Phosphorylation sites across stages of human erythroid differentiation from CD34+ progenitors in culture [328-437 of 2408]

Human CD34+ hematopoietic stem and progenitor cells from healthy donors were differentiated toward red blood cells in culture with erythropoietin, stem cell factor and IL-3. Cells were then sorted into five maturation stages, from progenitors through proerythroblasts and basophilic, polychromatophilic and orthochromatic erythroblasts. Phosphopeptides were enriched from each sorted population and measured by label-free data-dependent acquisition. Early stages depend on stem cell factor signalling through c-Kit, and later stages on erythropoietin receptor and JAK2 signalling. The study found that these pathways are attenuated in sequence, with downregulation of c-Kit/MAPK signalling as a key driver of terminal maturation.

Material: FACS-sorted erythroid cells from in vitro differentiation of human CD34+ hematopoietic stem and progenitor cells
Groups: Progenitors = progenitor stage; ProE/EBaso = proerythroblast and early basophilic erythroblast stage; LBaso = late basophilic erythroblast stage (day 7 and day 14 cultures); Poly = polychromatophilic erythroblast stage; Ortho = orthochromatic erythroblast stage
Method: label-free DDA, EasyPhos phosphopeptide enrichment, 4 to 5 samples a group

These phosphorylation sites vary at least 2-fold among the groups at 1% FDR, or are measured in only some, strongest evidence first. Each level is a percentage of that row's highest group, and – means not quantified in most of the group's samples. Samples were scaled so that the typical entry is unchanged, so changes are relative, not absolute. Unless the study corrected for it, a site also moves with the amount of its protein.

gene	site	accession	protein	Progenitors	ProE/EBaso	LBaso	Poly	Ortho
FHDC1	S1012	Q9C0D6	FH2 domain-containing protein 1	7	10	11	26	100
RFX7	S418	Q2KHR2	DNA-binding protein RFX7	95	100	85	47	14
BIN2	S436	Q9UBW5	Bridging integrator 2	100	33	27	20	11
ATG2B	S1582	Q96BY7	Autophagy-related protein 2 homolog B	45	3	4	100	54
PLEC	S4386	Q15149	Plectin	100	26	21	5	–
DMTN	S16	Q08495	Dematin	9	13	24	40	100
PLEC	S4382	Q15149	Plectin	100	30	16	–	10
SGO1	S436	Q5FBB7	Shugoshin 1	23	34	57	100	17
KLF13	S162	Q9Y2Y9	Krueppel-like factor 13	17	34	73	100	46
ANK1	S1686	P16157	Ankyrin-1	12	22	33	42	100
DDI2	S128	Q5TDH0	Protein DDI1 homolog 2	6	5	7	9	100
OSBP	S238	P22059	Oxysterol-binding protein 1	17	23	35	51	100
ADD3	S42	Q9UEY8	Gamma-adducin	13	16	22	41	100
NSD1	S486	Q96L73	Histone-lysine N-methyltransferase, H3 lysine-36 specific	100	89	65	40	17
RIF1	S1554	Q5UIP0	Telomere-associated protein RIF1	100	89	78	74	13
HEMGN	S201	Q9BXL5	Hemogen	2	10	31	45	100
DOK1	S269	Q99704	Docking protein 1	100	30	23	18	16
PACS1	S529	Q6VY07	Phosphofurin acidic cluster sorting protein 1	100	46	8	6	3
SOX6	S411	P35712	Transcription factor SOX-6	–	–	11	37	100
OBI1	S210	Q5W0B1	ORC ubiquitin ligase 1	57	100	82	72	12
VRK3	S59	Q8IV63	Serine/threonine-protein kinase VRK3	80	90	96	100	15
LAT	S43	O43561	Linker for activation of T-cells family member 1	100	15	9	–	–
MYBBP1A	S11	Q9BQG0	Myb-binding protein 1A	100	83	65	25	17
TAB3	S492	Q8N5C8	TGF-beta-activated kinase 1 and MAP3K7-binding protein 3	–	–	10	27	100
KIAA0232	S164	Q92628	Uncharacterized protein KIAA0232	7	9	22	44	100
CLCN5	S58	P51795	H(+)/Cl(-) exchange transporter 5	70	100	79	65	15
RNF11	S14	Q9Y3C5	RING finger protein 11	–	13	15	23	100
AKAP12	S505	Q02952	A-kinase anchor protein 12	100	13	13	13	–
PRKAR1A	S83	P10644	cAMP-dependent protein kinase type I-alpha regulatory subunit	100	10	11	32	72
RCSD1	S267	Q6JBY9	CapZ-interacting protein	100	6	–	–	–
PPFIBP1	S466	Q86W92	Liprin-beta-1	100	19	11	–	–
FOXK1	S223	P85037	Forkhead box protein K1	100	87	71	55	10
POM121C/POM121	S2	A8CG34	Nuclear envelope pore membrane protein POM 121C	100	69	63	44	9
HS1BP3	S249	Q53T59	HCLS1-binding protein 3	16	16	23	33	100
KIT	Y568	P10721	Mast/stem cell growth factor receptor Kit	81	100	52	5	–
ULK1	S450	O75385	Serine/threonine-protein kinase ULK1	13	14	17	26	100
LMNA	S22	P02545	Prelamin-A/C	31	73	100	91	13
BCR	S459	P11274	Breakpoint cluster region protein	100	46	23	14	–
TNS1	S1517	Q9HBL0	Tensin-1	–	–	8	35	100
AATF	S203	Q9NY61	Protein AATF	100	95	65	37	24
SMIM1	S27	B2RUZ4	Small integral membrane protein 1	8	18	29	58	100
TCEAL3/TCEAL6	S30	Q969E4	Transcription elongation factor A protein-like 3	100	27	18	16	12
RAD23A	S357	P54725	UV excision repair protein RAD23 homolog A	–	5	–	16	100
DIAPH3	S1091	Q9NSV4	Protein diaphanous homolog 3	18	35	57	100	43
CCDC86	S91	Q9H6F5	Coiled-coil domain-containing protein 86	100	92	67	35	25
ZFC3H1	S949	O60293	Zinc finger C3H1 domain-containing protein	60	100	98	88	18
EPN1	S454	Q9Y6I3	Epsin-1	24	17	17	35	100
TP53BP1	S1028	Q12888	TP53-binding protein 1	100	72	55	35	17
SCML2	S583	Q9UQR0	Sex comb on midleg-like protein 2	17	–	23	35	100
ADD2	S617	P35612	Beta-adducin	22	58	67	100	24
MARCKSL1	S36	P49006	MARCKS-related protein	100	45	21	16	9
ZFP36	S186	P26651	mRNA decay activator protein ZFP36	12	8	–	11	100
INCENP	T239	Q9NQS7	Inner centromere protein	12	23	48	100	–
TOP2B	S1452	Q02880	DNA topoisomerase 2-beta	100	24	10	11	–
NCOR2	S2258	Q9Y618	Nuclear receptor corepressor 2	100	66	48	36	19
ZNF106	S590 and/or S595	Q9H2Y7	Zinc finger protein 106	83	100	66	48	17
PALM2AKAP2	S979	Q9Y2D5	PALM2-AKAP2 fusion protein	100	52	–	7	–
SLC4A1	S357	P02730	Band 3 anion transport protein	–	10	55	98	100
PROSER2	S179	Q86WR7	Proline and serine-rich protein 2	100	65	50	27	19
LXN	S41	Q9BS40	Latexin	18	25	41	50	100
SLC2A3	S485	P11169	Solute carrier family 2, facilitated glucose transporter member 3	100	17	15	14	–
TIMELESS	S1173	Q9UNS1	Protein timeless homolog	84	100	94	60	22
UBAP2L	S467	Q14157	Ubiquitin-associated protein 2-like	52	48	100	47	8
RAPGEF2	S960	Q9Y4G8	Rap guanine nucleotide exchange factor 2	20	14	19	24	100
RFFL	S226	Q8WZ73	E3 ubiquitin-protein ligase rififylin	15	16	21	48	100
INCENP	S312	Q9NQS7	Inner centromere protein	14	35	67	100	28
HERC1	T2701	Q15751	Probable E3 ubiquitin-protein ligase HERC1	–	–	13	22	100
ZNF106	S1025 and/or S1026	Q9H2Y7	Zinc finger protein 106	100	92	77	48	13
EPB41	S555	P11171	Protein 4.1	9	19	26	37	100
FOXK1	S213	P85037	Forkhead box protein K1	100	88	73	57	11
PDCD4	S78	Q53EL6	Programmed cell death protein 4	100	88	55	14	–
DDI2	S121	Q5TDH0	Protein DDI1 homolog 2	7	10	16	–	100
INCENP	T424	Q9NQS7	Inner centromere protein	23	38	72	100	39
NECTIN1	S422	Q15223	Nectin-1	83	100	62	36	15
BRIP1	S1237	Q9BX63	Fanconi anemia group J protein	100	89	80	67	13
PDCD4	S76	Q53EL6	Programmed cell death protein 4	100	89	18	14	4
TNIK	S640	Q9UKE5	TRAF2 and NCK-interacting protein kinase	100	27	12	10	–
FCHO2	S394	Q0JRZ9	F-BAR domain only protein 2	–	4	20	43	100
PKN2	S583	Q16513	Serine/threonine-protein kinase N2	21	16	31	49	100
PSD4	S143	Q8NDX1	PH and SEC7 domain-containing protein 4	100	56	41	23	15
TMPO	S310	P42166	Lamina-associated polypeptide 2, isoform alpha	13	17	32	55	100
ORC1	T230	Q13415	Origin recognition complex subunit 1	15	30	60	100	25
PABIR2	S137 and/or S141	Q7Z309	PABIR family member 2	15	39	60	100	43
NSD1	S483	Q96L73	Histone-lysine N-methyltransferase, H3 lysine-36 specific	100	93	59	42	20
NUMA1	S395	Q14980	Nuclear mitotic apparatus protein 1	9	9	11	12	100
CPD	T1368	O75976	Carboxypeptidase D	86	100	69	27	13
TESPA1	S454	A2RU30	Protein TESPA1	100	9	–	–	–
DNMT3A	S105	Q9Y6K1	DNA (cytosine-5)-methyltransferase 3A	100	54	45	32	14
AGFG1	Y327	P52594	Arf-GAP domain and FG repeat-containing protein 1	13	8	20	26	100
GOLGA4	S78	Q13439	Golgin subfamily A member 4	26	66	87	100	9
AHNAK	S216	Q09666	Neuroblast differentiation-associated protein AHNAK	100	11	–	–	–
GCSAML	S84	Q5JQS6	Germinal center-associated signaling and motility-like protein	100	11	–	–	–
MYB	S532	P10242	Transcriptional activator Myb	100	75	40	10	–
SORBS1	S85	Q9BX66	Sorbin and SH3 domain-containing protein 1	7	12	18	–	100
DENND4A	S1035	Q7Z401	C-myc promoter-binding protein	21	27	27	42	100
ORC2	T226	Q13416	Origin recognition complex subunit 2	31	57	100	91	16
CPD	T1370	O75976	Carboxypeptidase D	89	100	77	28	13
EPN1	T470	Q9Y6I3	Epsin-1	35	14	15	32	100
LCP2	S207	Q13094	Lymphocyte cytosolic protein 2	100	40	19	–	–
IRAG2	S131	Q12912	Inositol 1,4,5-triphosphate receptor associated 2	100	33	27	20	24
ADD2	S697	P35612	Beta-adducin	18	45	62	100	51
ZFC3H1	S952	O60293	Zinc finger C3H1 domain-containing protein	46	96	97	100	17
CENPC	T130	Q03188	Centromere protein C	47	58	82	100	14
SRRM2	S295	Q9UQ35	Serine/arginine repetitive matrix protein 2	97	99	100	93	5
HERC1	S2705	Q15751	Probable E3 ubiquitin-protein ligase HERC1	–	9	15	29	100
SRRM2	S297	Q9UQ35	Serine/arginine repetitive matrix protein 2	97	99	100	93	5
RAB3IP	S294	Q96QF0	Rab-3A-interacting protein	19	15	44	67	100
ADD2	S549	P35612	Beta-adducin	–	12	21	39	100
RRP1B	T728	Q14684	Ribosomal RNA processing protein 1 homolog B	100	90	99	84	20
SLC43A1	T284	O75387	Large neutral amino acids transporter small subunit 3	–	20	30	83	100